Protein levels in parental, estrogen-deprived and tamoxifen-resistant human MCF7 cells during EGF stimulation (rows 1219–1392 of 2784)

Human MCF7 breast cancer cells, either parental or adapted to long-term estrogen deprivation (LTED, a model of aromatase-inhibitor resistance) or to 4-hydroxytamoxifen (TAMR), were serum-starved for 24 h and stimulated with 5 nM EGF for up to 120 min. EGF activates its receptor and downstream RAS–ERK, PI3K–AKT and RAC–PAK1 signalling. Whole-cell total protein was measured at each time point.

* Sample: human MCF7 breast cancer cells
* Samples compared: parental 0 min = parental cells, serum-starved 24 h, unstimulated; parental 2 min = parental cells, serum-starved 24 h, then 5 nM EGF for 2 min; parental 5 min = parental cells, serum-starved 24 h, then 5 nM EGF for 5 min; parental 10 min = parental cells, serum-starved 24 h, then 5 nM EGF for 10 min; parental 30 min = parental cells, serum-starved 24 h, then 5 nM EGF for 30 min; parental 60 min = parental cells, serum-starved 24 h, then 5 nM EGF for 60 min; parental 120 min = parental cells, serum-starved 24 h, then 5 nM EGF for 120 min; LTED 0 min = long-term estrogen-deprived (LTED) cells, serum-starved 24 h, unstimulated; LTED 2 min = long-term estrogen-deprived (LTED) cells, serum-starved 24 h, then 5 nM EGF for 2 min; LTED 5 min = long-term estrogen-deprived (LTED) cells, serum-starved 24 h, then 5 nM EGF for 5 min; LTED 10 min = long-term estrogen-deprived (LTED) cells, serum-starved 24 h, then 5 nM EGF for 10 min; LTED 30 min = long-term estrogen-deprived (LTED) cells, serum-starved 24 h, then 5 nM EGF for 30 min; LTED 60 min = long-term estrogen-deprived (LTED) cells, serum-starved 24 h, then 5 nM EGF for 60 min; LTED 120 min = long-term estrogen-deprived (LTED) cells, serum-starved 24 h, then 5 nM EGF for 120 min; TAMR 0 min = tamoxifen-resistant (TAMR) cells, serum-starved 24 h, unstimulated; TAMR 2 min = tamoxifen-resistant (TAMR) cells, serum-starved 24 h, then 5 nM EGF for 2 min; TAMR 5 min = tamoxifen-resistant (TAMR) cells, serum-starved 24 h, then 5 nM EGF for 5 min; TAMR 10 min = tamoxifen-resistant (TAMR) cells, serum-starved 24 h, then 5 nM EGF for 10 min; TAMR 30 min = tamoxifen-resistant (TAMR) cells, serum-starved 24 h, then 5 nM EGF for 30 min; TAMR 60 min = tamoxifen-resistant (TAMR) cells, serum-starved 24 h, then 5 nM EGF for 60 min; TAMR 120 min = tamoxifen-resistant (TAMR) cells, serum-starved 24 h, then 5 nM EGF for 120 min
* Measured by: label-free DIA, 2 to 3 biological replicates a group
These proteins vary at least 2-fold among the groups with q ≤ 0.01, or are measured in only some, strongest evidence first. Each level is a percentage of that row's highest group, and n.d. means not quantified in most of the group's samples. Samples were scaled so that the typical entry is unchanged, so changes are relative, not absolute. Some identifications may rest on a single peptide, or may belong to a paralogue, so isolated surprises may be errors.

symbol	protein_name	parental 0 min	parental 2 min	parental 5 min	parental 10 min	parental 30 min	parental 60 min	parental 120 min	LTED 0 min	LTED 2 min	LTED 5 min	LTED 10 min	LTED 30 min	LTED 60 min	LTED 120 min	TAMR 0 min	TAMR 2 min	TAMR 5 min	TAMR 10 min	TAMR 30 min	TAMR 60 min	TAMR 120 min
BCAT2	Branched-chain-amino-acid aminotransferase, mitochondrial	59	60	57	59	60	60	59	51	49	52	53	51	52	51	89	93	100	94	98	96	94
TPX2	Targeting protein for Xklp2	54	58	56	58	54	64	62	93	88	94	89	90	86	100	46	45	43	36	41	44	41
ACAT2	Acetyl-CoA acetyltransferase, cytosolic	56	54	56	55	51	53	54	94	99	96	100	98	94	97	51	48	46	51	53	48	53
DUSP12	Dual specificity protein phosphatase 12	86	100	86	95	94	86	98	72	90	96	95	92	93	91	51	55	44	58	53	51	55
PHLDA3	Pleckstrin homology-like domain family A member 3	28	26	26	25	29	28	28	100	78	99	94	96	78	90	n.d.	n.d.	n.d.	n.d.	n.d.	n.d.	n.d.
MB21D2	Nucleotidyltransferase MB21D2	44	37	38	41	40	30	37	77	98	96	90	94	100	84	89	92	82	81	98	92	87
HADHB	Trifunctional enzyme subunit beta, mitochondrial	87	95	97	100	94	98	90	54	51	50	51	50	49	53	69	65	69	62	64	68	62
TBC1D1	TBC1 domain family member 1	44	45	49	51	53	48	55	86	77	83	84	79	78	84	93	92	82	100	93	88	93
IAH1	Isoamyl acetate-hydrolyzing esterase 1 homolog	96	93	94	100	95	94	94	50	49	48	49	50	50	48	70	57	62	68	68	66	67
DECR1	2,4-dienoyl-CoA reductase [(3E)-enoyl-CoA-producing], mitochondrial	51	50	50	51	52	53	51	98	99	97	100	96	97	97	59	66	68	60	62	66	64
EXOC6	Exocyst complex component 6	72	74	74	75	76	75	76	96	95	100	96	97	97	93	51	54	60	53	57	49	54
PRTFDC1	Phosphoribosyltransferase domain-containing protein 1	70	90	75	76	87	82	91	n.d.	n.d.	23	28	n.d.	n.d.	n.d.	96	83	85	85	84	100	88
PHKB	Phosphorylase b kinase regulatory subunit beta	46	47	48	53	49	48	47	79	75	74	73	78	71	75	100	95	96	100	92	99	98
BPNT2	Golgi-resident adenosine 3',5'-bisphosphate 3'-phosphatase	55	55	56	55	55	55	54	56	57	56	54	54	49	52	95	100	95	98	93	95	94
SPANXB1/SPANXA1	Sperm protein associated with the nucleus on the X chromosome B1	72	66	89	93	81	75	100	n.d.	n.d.	n.d.	n.d.	n.d.	n.d.	n.d.	18	17	33	19	17	n.d.	30
RAD51	DNA repair protein RAD51 homolog 1	61	61	64	62	61	69	63	72	87	75	88	100	97	88	31	28	30	33	24	26	27
PAK1	Serine/threonine-protein kinase PAK 1	21	18	n.d.	14	14	19	20	100	80	78	87	82	79	78	n.d.	n.d.	n.d.	n.d.	n.d.	n.d.	n.d.
TMUB1	Transmembrane and ubiquitin-like domain-containing protein 1	42	45	44	39	44	45	44	94	85	93	93	95	100	85	64	74	76	60	73	65	70
DIPK2A	Divergent protein kinase domain 2A	77	77	79	79	79	84	78	49	48	49	46	52	48	46	90	95	100	96	99	98	91
AP4M1	AP-4 complex subunit mu-1	50	55	54	53	59	57	51	94	92	100	96	98	93	89	44	47	44	47	47	44	48
PFN2	Profilin-2	49	49	48	46	49	46	52	98	99	100	98	94	98	99	63	58	60	60	60	65	61
SUN2	SUN domain-containing protein 2	100	88	85	89	96	84	84	40	37	40	34	35	37	33	35	38	57	37	43	37	43
PTOV1	Prostate tumor-overexpressed gene 1 protein	59	66	63	59	64	71	71	40	100	85	79	94	92	82	25	25	31	29	27	20	36
UBXN7	UBX domain-containing protein 7	62	60	58	56	57	57	57	52	50	52	49	53	49	51	93	92	94	93	96	99	100
PAM16	Mitochondrial import inner membrane translocase subunit TIM16	57	60	60	58	57	57	57	47	48	46	42	44	38	46	88	92	100	95	90	84	90
ACTG1	Actin, cytoplasmic 2	32	40	33	40	43	37	46	71	72	59	70	69	70	64	67	77	100	79	75	97	90
CIAPIN1	Anamorsin	52	52	52	49	48	50	51	58	64	55	57	56	53	57	94	97	85	100	95	97	99
FRMD6	FERM domain-containing protein 6	23	24	22	22	25	21	24	73	91	100	72	58	79	68	n.d.	n.d.	n.d.	n.d.	n.d.	n.d.	n.d.
NUDT19	Acyl-coenzyme A diphosphatase NUDT19	50	50	54	53	53	57	55	42	42	43	45	44	46	44	92	99	97	99	93	100	97
NME7	Nucleoside diphosphate kinase homolog 7	78	74	81	82	79	84	83	90	86	100	88	89	87	90	42	40	44	40	42	45	45
STX18	Syntaxin-18	51	49	52	49	46	52	53	99	100	98	96	95	96	96	55	59	56	53	54	56	55
CD82	CD82 antigen	84	90	89	88	77	89	100	n.d.	n.d.	n.d.	n.d.	n.d.	n.d.	n.d.	n.d.	n.d.	5	8	n.d.	14	n.d.
SMAP2	Stromal membrane-associated protein 2	50	50	50	52	47	54	50	92	100	97	91	93	96	98	59	57	55	58	57	59	62
ELF3	ETS-related transcription factor Elf-3	n.d.	9	13	n.d.	n.d.	n.d.	15	n.d.	n.d.	n.d.	n.d.	n.d.	n.d.	20	28	38	53	86	92	100	91
RXRA	Retinoic acid receptor RXR-alpha	100	98	97	98	95	95	99	72	85	81	83	81	80	79	48	46	50	46	46	51	44
WFS1	Wolframin	65	64	65	67	61	62	67	94	97	96	98	100	96	96	44	54	48	49	47	47	47
DLGAP4	Disks large-associated protein 4	76	81	81	85	78	87	80	100	88	94	94	93	91	98	51	49	45	48	54	49	52
ZWINT	Outer kinetochore KNL1 complex subunit ZWINT	81	76	78	81	76	68	85	70	82	75	81	77	69	100	43	28	39	36	28	40	32
GDPD1	Lysophospholipase D GDPD1	72	93	100	99	100	79	83	27	21	n.d.	26	29	19	15	n.d.	n.d.	n.d.	n.d.	n.d.	n.d.	n.d.
CDC42EP5	Cdc42 effector protein 5	90	89	90	98	92	100	77	n.d.	n.d.	44	n.d.	36	n.d.	40	49	38	39	35	33	n.d.	45
PCYT1A	Choline-phosphate cytidylyltransferase A	48	50	47	46	49	50	50	83	78	79	74	75	72	75	100	95	93	100	96	99	97
C1orf198	Uncharacterized protein C1orf198	85	78	88	79	87	89	82	88	87	94	95	100	100	90	43	44	48	44	43	49	48
ZNF740	Zinc finger protein 740	42	45	41	40	38	34	41	98	88	79	81	100	79	79	43	40	54	41	40	45	39
FBXO2	F-box only protein 2	35	33	35	30	37	39	36	38	32	33	31	32	32	29	89	69	93	92	97	100	95
PDRG1	p53 and DNA damage-regulated protein 1	92	95	98	96	95	100	99	47	40	45	41	43	46	46	59	54	55	57	55	60	50
NXT2	NTF2-related export protein 2	27	31	27	35	39	34	33	96	91	91	79	96	90	100	61	67	78	80	73	87	81
VDAC1	Non-selective voltage-gated ion channel VDAC1	57	55	56	55	53	53	44	54	50	47	50	50	51	49	90	100	93	79	91	94	84
SHKBP1	SH3KBP1-binding protein 1	84	96	90	100	97	86	90	99	86	97	88	97	92	91	33	48	54	37	34	41	34
ARSD	Arylsulfatase D	47	46	49	43	48	48	40	94	96	100	86	93	92	97	37	42	53	41	38	45	42
FABP5	Fatty acid-binding protein 5	88	93	89	94	100	94	93	43	45	39	41	36	39	37	66	61	57	63	64	66	64
SSH3	Protein phosphatase Slingshot homolog 3	90	95	100	94	97	95	100	74	78	83	81	80	80	78	51	49	49	50	48	48	50
PTRH1	Peptidyl-tRNA hydrolase	85	87	78	92	83	84	92	46	43	43	42	43	47	48	94	96	100	88	94	87	84
MAN1A1	Mannosyl-oligosaccharide 1,2-alpha-mannosidase IA	93	98	91	96	93	93	100	47	37	53	42	58	77	78	19	20	n.d.	18	15	n.d.	41
KDM4B	Lysine-specific demethylase 4B	88	91	96	87	100	92	96	37	44	46	53	36	49	47	37	42	44	34	42	40	45
CREB3L4	Cyclic AMP-responsive element-binding protein 3-like protein 4	86	98	95	100	96	93	96	16	19	16	23	15	22	n.d.	n.d.	n.d.	n.d.	n.d.	42	n.d.	n.d.
WDR47	WD repeat-containing protein 47	92	92	95	91	90	86	91	60	44	53	47	51	54	48	89	87	82	95	100	97	96
DUT	Deoxyuridine 5'-triphosphate nucleotidohydrolase, mitochondrial	58	60	67	57	60	59	56	93	94	97	92	91	100	90	49	48	41	49	49	43	48
ARHGAP35	Rho GTPase-activating protein 35	49	52	51	49	51	52	49	100	88	97	97	97	100	93	58	58	56	59	62	63	61
RBMS1	RNA-binding motif, single-stranded-interacting protein 1	n.d.	n.d.	n.d.	15	11	n.d.	n.d.	22	19	26	16	12	26	21	100	96	57	95	60	73	83
NUDT7	Peroxisomal coenzyme A diphosphatase NUDT7	23	29	29	23	33	24	24	96	93	100	92	90	90	94	31	32	49	39	41	28	34
SDF2	Stromal cell-derived factor 2	47	48	40	41	45	50	43	46	44	38	40	40	37	41	100	91	94	89	84	95	93
CGN	Cingulin	44	46	42	45	44	40	44	100	98	99	97	96	93	94	66	71	66	69	63	70	70
SLC16A3	Monocarboxylate transporter 4	95	73	96	71	83	80	82	67	54	85	81	100	91	83	n.d.	34	24	31	36	n.d.	29
WDR6	tRNA (34-2'-O)-methyltransferase regulator WDR6	90	90	91	91	91	88	100	69	75	77	79	74	77	73	39	45	55	50	50	45	49
HLA-A	HLA class I histocompatibility antigen, A alpha chain	82	82	92	87	79	99	100	n.d.	n.d.	17	n.d.	n.d.	61	21	n.d.	32	28	25	28	37	29
POLE	DNA polymerase epsilon catalytic subunit A	77	79	85	80	82	79	85	93	100	93	96	98	99	97	50	52	49	52	54	54	53
CLEC3B	Tetranectin	18	22	15	21	21	13	18	76	71	100	61	90	60	62	24	24	24	31	31	27	45
CZIB	CXXC motif containing zinc binding protein	64	58	61	62	59	63	62	100	100	92	97	99	98	97	48	51	53	52	54	57	50
TBX2	T-box transcription factor TBX2	72	69	74	65	68	70	66	100	85	77	85	79	82	85	43	39	42	38	37	48	47
URB2	Unhealthy ribosome biogenesis protein 2 homolog	80	75	76	77	75	74	77	53	48	53	52	55	57	48	83	100	93	94	99	96	94
SULT1A3/SULT1A4	Sulfotransferase 1A3	89	100	88	63	83	89	73	27	40	30	20	19	25	33	37	40	28	41	42	27	32
S100P	Protein S100-P	24	18	18	20	23	15	18	88	100	62	86	58	47	55	32	21	30	27	18	29	26
B4GAT1	Beta-1,4-glucuronyltransferase 1	99	100	97	94	99	93	95	75	77	79	76	78	80	68	40	46	50	43	42	39	45
AKAP11	A-kinase anchor protein 11	90	98	88	89	96	95	98	90	82	94	97	85	91	100	39	43	57	44	45	45	49
GUSB	Beta-glucuronidase	88	94	92	93	100	97	95	44	44	45	46	46	47	43	84	88	85	84	82	80	75
NISCH	Nischarin	88	86	87	86	83	83	89	95	91	97	99	98	100	95	50	51	50	51	49	51	53
LNX1	E3 ubiquitin-protein ligase LNX	22	21	12	n.d.	22	15	20	43	48	66	65	93	100	96	n.d.	11	29	23	18	23	28
RASEF	Ras and EF-hand domain-containing protein	23	21	25	26	32	n.d.	28	65	60	65	100	81	98	95	27	42	28	25	38	30	30
HECW2	E3 ubiquitin-protein ligase HECW2	92	93	100	94	85	88	82	34	n.d.	51	41	35	24	14	n.d.	n.d.	n.d.	n.d.	n.d.	n.d.	n.d.
KAT6B	Histone acetyltransferase KAT6B	87	94	90	100	93	96	92	32	80	14	35	32	41	58	55	43	48	37	n.d.	n.d.	43
RAI2	Retinoic acid-induced protein 2	56	55	57	n.d.	n.d.	61	56	59	22	100	15	5	5	53	55	53	51	52	54	n.d.	51
RRM2	Ribonucleoside-diphosphate reductase subunit M2	74	74	85	83	88	92	100	86	85	86	89	86	90	92	46	38	25	43	39	38	35
PDE6D	Retinal rod rhodopsin-sensitive cGMP 3',5'-cyclic phosphodiesterase subunit delta	83	83	83	77	84	80	80	93	95	100	93	92	97	100	49	47	49	46	56	56	50
GSK3B	Glycogen synthase kinase-3 beta	77	72	75	74	76	81	74	93	89	96	95	100	97	87	54	50	49	56	57	55	57
C22orf39	Synaptic plasticity regulator PANTS	n.d.	23	24	n.d.	14	21	24	42	47	42	40	40	32	27	67	72	100	87	75	96	56
KIF15	Kinesin-like protein KIF15	80	78	79	81	78	79	75	95	98	100	97	92	97	96	48	46	40	50	47	45	48
RHOC	Rho-related GTP-binding protein RhoC	33	48	38	46	40	36	40	100	90	93	90	92	79	99	62	63	64	65	58	61	64
MTG1	Mitochondrial ribosome-associated GTPase 1	90	92	93	89	100	100	100	92	94	87	91	92	91	89	43	58	63	44	52	51	56
FRK	Tyrosine-protein kinase FRK	13	14	17	12	16	19	16	51	100	84	17	24	20	17	10	9	13	12	11	12	12
FAM169A	Soluble lamin-associated protein of 75 kDa	53	50	51	50	53	45	48	95	87	94	96	95	100	87	76	82	75	71	79	69	77
ALKBH4	Alpha-ketoglutarate-dependent dioxygenase alkB homolog 4	60	55	57	56	54	57	54	96	90	89	94	96	100	85	49	52	48	50	51	50	50
PTRH2	Peptidyl-tRNA hydrolase 2, mitochondrial	71	73	72	68	70	68	70	50	51	49	52	50	50	49	84	100	92	95	93	93	90
IFT27	Intraflagellar transport protein 27 homolog	86	85	87	83	88	88	85	100	91	93	96	91	97	98	47	42	48	45	50	49	46
DNAAF5	Dynein axonemal assembly factor 5	93	94	94	96	99	96	100	57	59	60	58	59	59	52	49	54	51	59	55	55	56
SLIT1	Slit homolog 1 protein	n.d.	90	63	n.d.	100	80	81	72	72	65	53	81	71	82	n.d.	28	22	21	13	n.d.	16
ZNF362	Zinc finger protein 362	44	41	51	40	38	44	38	48	73	90	74	81	100	84	50	13	41	34	55	28	33
SELENOO	Protein adenylyltransferase SelO, mitochondrial	86	97	100	89	92	94	93	36	40	37	43	41	40	35	61	66	63	67	62	52	66
GNPTAB	N-acetylglucosamine-1-phosphotransferase subunits alpha/beta	43	48	40	33	44	34	34	49	50	40	37	42	42	44	89	92	100	86	96	86	96
IPMK	Inositol polyphosphate multikinase	99	100	88	95	90	94	91	n.d.	26	28	34	n.d.	29	n.d.	n.d.	n.d.	38	n.d.	n.d.	n.d.	n.d.
IFRD2	Interferon-related developmental regulator 2	87	94	95	70	100	89	88	43	43	36	40	48	42	39	67	64	72	66	71	64	74
CXorf38	Uncharacterized protein CXorf38	49	47	49	45	49	49	47	94	88	96	100	95	100	89	71	68	60	75	73	73	68
LYRM7	Complex III assembly factor LYRM7	50	59	54	54	54	51	59	44	43	46	45	42	44	44	81	100	85	87	84	79	85
NPTN	Neuroplastin	43	50	48	43	47	47	46	56	54	51	47	57	50	52	82	89	100	86	86	90	86
HOMER3	Homer protein homolog 3	97	88	99	85	90	100	89	36	13	15	67	69	59	n.d.	88	80	50	65	63	60	78
STARD13	StAR-related lipid transfer protein 13	98	98	100	90	98	94	95	44	46	51	51	49	56	51	70	56	71	65	61	68	63
DALRD3	DALR anticodon-binding domain-containing protein 3	46	43	46	43	49	44	42	92	75	81	94	92	99	100	n.d.	19	39	31	n.d.	n.d.	n.d.
POLE2	DNA polymerase epsilon subunit 2	68	64	68	65	69	69	62	100	92	93	90	84	92	89	50	44	43	56	49	39	45
ASF1A	Histone chaperone ASF1A	45	37	48	45	42	54	39	86	98	92	81	100	90	85	44	43	45	47	43	45	46
UPK3BL1/UPK3BL2	Uroplakin-3b-like protein 1	73	79	86	92	92	100	86	41	51	23	33	32	31	49	n.d.	n.d.	n.d.	n.d.	n.d.	n.d.	n.d.
FTL	Ferritin light chain	76	89	92	100	90	91	95	34	42	43	29	39	43	37	83	86	50	59	76	68	70
ELMO3	Engulfment and cell motility protein 3	95	99	100	94	94	97	96	49	52	52	47	52	52	45	74	73	74	73	77	72	76
PPID	Peptidyl-prolyl cis-trans isomerase D	100	99	95	98	100	99	94	52	52	50	47	45	47	49	89	81	79	84	83	85	80
GLUD2	Glutamate dehydrogenase 2, mitochondrial	94	84	87	91	91	100	99	42	40	42	39	43	44	39	47	56	49	51	39	36	41
FANCG	Fanconi anemia group G protein	84	75	73	64	100	84	93	42	86	85	75	86	87	71	21	25	22	26	24	20	29
FLYWCH1	FLYWCH-type zinc finger-containing protein 1	61	72	70	74	73	69	79	92	100	100	95	86	91	97	35	45	64	41	43	38	50
TMEM120A	Transmembrane protein 120A	91	84	92	100	95	92	98	42	42	36	31	41	30	31	44	51	47	42	45	41	42
ROGDI	Protein rogdi homolog	52	48	49	47	51	49	54	58	81	60	69	73	100	90	n.d.	n.d.	n.d.	n.d.	21	25	n.d.
NOLC1	Nucleolar and coiled-body phosphoprotein 1	67	66	60	69	56	62	59	48	43	38	41	41	34	39	93	100	96	84	82	79	79
MARCHF5	E3 ubiquitin-protein ligase MARCHF5	93	91	92	99	98	99	98	89	81	88	91	100	87	84	43	48	66	49	49	46	53
C1orf50	Uncharacterized protein C1orf50	78	78	82	79	74	79	83	91	96	99	100	94	93	99	62	44	53	51	57	53	52
NQO1	NAD(P)H dehydrogenase [quinone] 1	45	49	45	46	50	48	45	72	78	76	73	74	70	70	98	86	86	100	93	94	93
CLDN3	Claudin-3	100	91	98	72	84	95	83	42	54	60	55	66	53	64	36	53	37	38	35	25	36
BAIAP2	BAR/IMD domain-containing adapter protein 2	98	94	94	97	95	100	91	50	54	53	54	51	52	53	54	55	51	53	54	52	53
MRPS18B	Small ribosomal subunit protein mS40	72	75	72	72	71	74	66	54	53	49	47	51	51	49	82	82	100	79	81	79	78
TFAP2A	Transcription factor AP-2-alpha	38	40	36	44	36	34	36	52	82	76	77	89	71	83	93	98	100	98	80	85	99
ZBTB41	Zinc finger and BTB domain-containing protein 41	89	80	100	85	97	100	86	35	n.d.	28	43	29	40	42	40	47	46	36	n.d.	n.d.	39
MLLT11	Protein AF1q	51	49	47	45	44	45	42	97	97	84	100	81	84	84	38	39	35	37	29	32	35
REEP3	Receptor expression-enhancing protein 3	62	63	67	62	63	72	61	56	48	45	45	51	46	53	97	89	100	86	94	90	89
SRXN1	Sulfiredoxin-1	49	51	51	54	54	52	52	96	93	92	90	86	89	100	55	46	51	53	52	51	53
SATB2	DNA-binding protein SATB2	92	100	94	87	93	87	93	n.d.	n.d.	n.d.	n.d.	n.d.	n.d.	n.d.	n.d.	27	n.d.	21	n.d.	n.d.	n.d.
HSP90AB1	Heat shock protein HSP 90-beta	73	80	75	81	84	77	85	100	93	94	97	89	96	92	50	50	54	54	51	53	54
CDCA3	Cell division cycle-associated protein 3	40	33	34	37	36	28	33	42	49	36	33	29	36	31	100	75	58	69	67	66	74
ANXA6	Annexin A6	23	52	77	85	100	97	50	41	19	24	32	26	32	19	53	14	14	15	25	25	9
MEA1	Male-enhanced antigen 1	54	47	53	58	50	37	43	95	85	100	79	74	64	100	28	23	30	25	23	22	16
CPPED1	Serine/threonine-protein phosphatase CPPED1	100	98	93	94	96	93	94	40	41	31	38	42	39	36	56	54	50	57	52	56	62
NSD2	Histone-lysine N-methyltransferase NSD2	62	57	54	60	60	57	58	90	100	95	99	95	92	100	48	50	51	46	43	46	43
HMG20B	SWI/SNF-related matrix-associated actin-dependent regulator of chromatin subfamily E member 1-related	100	97	95	95	89	90	91	84	80	80	77	77	77	77	51	46	55	44	45	51	43
SEC61B	Protein transport protein Sec61 subunit beta	42	45	41	42	44	41	45	98	100	87	86	100	87	81	100	95	92	77	79	74	83
RAB20	Ras-related protein Rab-20	23	n.d.	n.d.	n.d.	21	n.d.	30	46	45	55	43	66	49	50	96	82	96	99	90	93	100
TLE1	Transducin-like enhancer protein 1	87	83	87	82	87	85	88	75	84	96	91	78	82	100	30	47	43	41	48	41	38
DNAAF10	Dynein axonemal assembly factor 10	96	94	99	91	93	100	92	55	54	55	52	52	55	50	64	59	65	67	67	69	65
ACOX1	Peroxisomal acyl-coenzyme A oxidase 1	97	93	95	98	94	100	93	49	51	51	51	51	52	52	86	94	97	91	95	91	91
PCYOX1	Prenylcysteine oxidase 1	84	87	95	91	92	100	97	47	52	51	52	54	52	46	77	76	87	78	80	81	71
BTD	Biotinidase	46	42	49	39	43	45	52	97	96	94	80	93	100	72	71	83	89	76	81	82	92
GRIPAP1	GRIP1-associated protein 1	62	62	60	61	61	63	63	89	91	93	96	88	94	100	54	51	51	49	50	54	53
SPG11	Spatacsin	80	74	82	81	86	82	81	99	93	99	96	100	99	98	44	45	59	47	50	43	47
MICU1	Calcium uptake protein 1, mitochondrial	96	95	99	100	95	100	100	45	49	49	51	49	48	50	76	84	90	77	76	75	81
YWHAZ	14-3-3 protein zeta/delta	50	54	52	54	53	53	55	92	95	94	100	93	94	95	60	59	59	70	69	70	70
ORMDL2	ORM1-like protein 2	43	45	37	39	39	48	39	100	95	91	84	87	95	100	48	60	54	41	46	53	43
MRI1	Methylthioribose-1-phosphate isomerase	46	50	50	46	47	49	49	82	78	82	80	75	81	75	88	90	88	97	100	95	100
HELZ2	3'-5' exoribonuclease HELZ2	94	98	94	95	98	94	100	59	54	57	56	52	56	56	47	44	47	49	49	46	49
TAMM41	Phosphatidate cytidylyltransferase, mitochondrial	61	58	59	62	61	61	58	53	47	48	52	48	49	51	96	100	100	91	94	96	91
WWC3	Protein WWC3	49	50	50	49	51	54	50	79	79	81	82	80	80	80	91	90	93	89	100	98	94
FAM120B	Constitutive coactivator of peroxisome proliferator-activated receptor gamma	61	58	57	53	56	55	61	75	87	94	96	92	100	89	47	46	52	48	50	42	53
UACA	Uveal autoantigen with coiled-coil domains and ankyrin repeats	93	100	93	95	96	89	100	88	91	87	90	89	83	88	52	48	61	51	52	54	50
PAWR	PRKC apoptosis WT1 regulator protein	50	52	48	46	48	46	46	100	93	97	94	90	87	94	66	67	61	72	66	70	61
DDAH2	Putative hydrolase DDAH2	42	44	44	44	46	46	42	74	84	78	76	78	73	73	88	82	100	89	95	92	92
GPR108	Protein GPR108	76	59	72	73	59	69	64	43	45	39	38	42	43	37	64	78	100	73	89	70	78
ALKBH2	DNA oxidative demethylase ALKBH2	95	82	88	85	83	88	87	93	100	95	98	94	94	96	35	55	56	35	45	38	39
PKP4	Plakophilin-4	58	55	55	57	58	57	54	100	90	92	98	95	91	96	51	48	47	47	46	46	44
PRKCE	Protein kinase C epsilon type	99	100	89	84	94	90	92	n.d.	42	n.d.	26	n.d.	35	30	n.d.	27	27	n.d.	n.d.	n.d.	n.d.
PISD	Phosphatidylserine decarboxylase proenzyme, mitochondrial	68	70	67	72	71	71	69	49	42	45	40	45	44	47	83	90	100	81	86	87	87
DYRK1A	Dual specificity tyrosine-phosphorylation-regulated kinase 1A	57	59	66	61	58	56	52	93	90	92	90	82	100	95	49	48	47	45	46	50	45
SEC61A1	Protein transport protein Sec61 subunit alpha isoform 1	53	42	55	50	50	50	49	96	90	99	100	97	99	82	58	84	81	86	82	72	81
GALT	Galactose-1-phosphate uridylyltransferase	100	88	91	83	95	99	88	n.d.	45	n.d.	n.d.	n.d.	27	n.d.	51	66	62	61	53	47	67
NCOR2	Nuclear receptor corepressor 2	92	97	94	100	96	91	90	51	47	49	47	49	48	51	62	61	66	59	60	60	62
DHX33	ATP-dependent RNA helicase DHX33	72	78	74	82	76	76	78	41	41	46	44	44	44	44	83	100	95	86	84	99	86
POFUT2	GDP-fucose protein O-fucosyltransferase 2	35	42	37	48	28	35	36	45	88	85	82	80	85	100	79	74	87	75	65	76	59
CTDSP1	Carboxy-terminal domain RNA polymerase II polypeptide A small phosphatase 1	41	33	44	40	39	41	37	75	68	70	63	60	70	68	92	100	98	84	90	90	90
TRA2A	Transformer-2 protein homolog alpha	73	66	62	67	68	61	65	99	100	92	92	88	87	97	52	48	52	46	45	51	45
GSTK1	Glutathione S-transferase kappa 1	85	90	89	92	94	86	98	95	100	99	98	94	97	93	50	54	60	51	53	51	53
MPP2	MAGUK p55 subfamily member 2	100	89	95	91	91	94	90	68	63	68	67	71	70	59	36	39	52	22	23	36	42
ZYX	Zyxin	46	43	39	39	39	39	38	90	90	98	83	90	89	100	83	78	66	79	77	69	80
LAMB2	Laminin subunit beta-2	62	78	67	74	76	74	84	81	87	95	98	100	93	89	26	32	53	41	35	39	44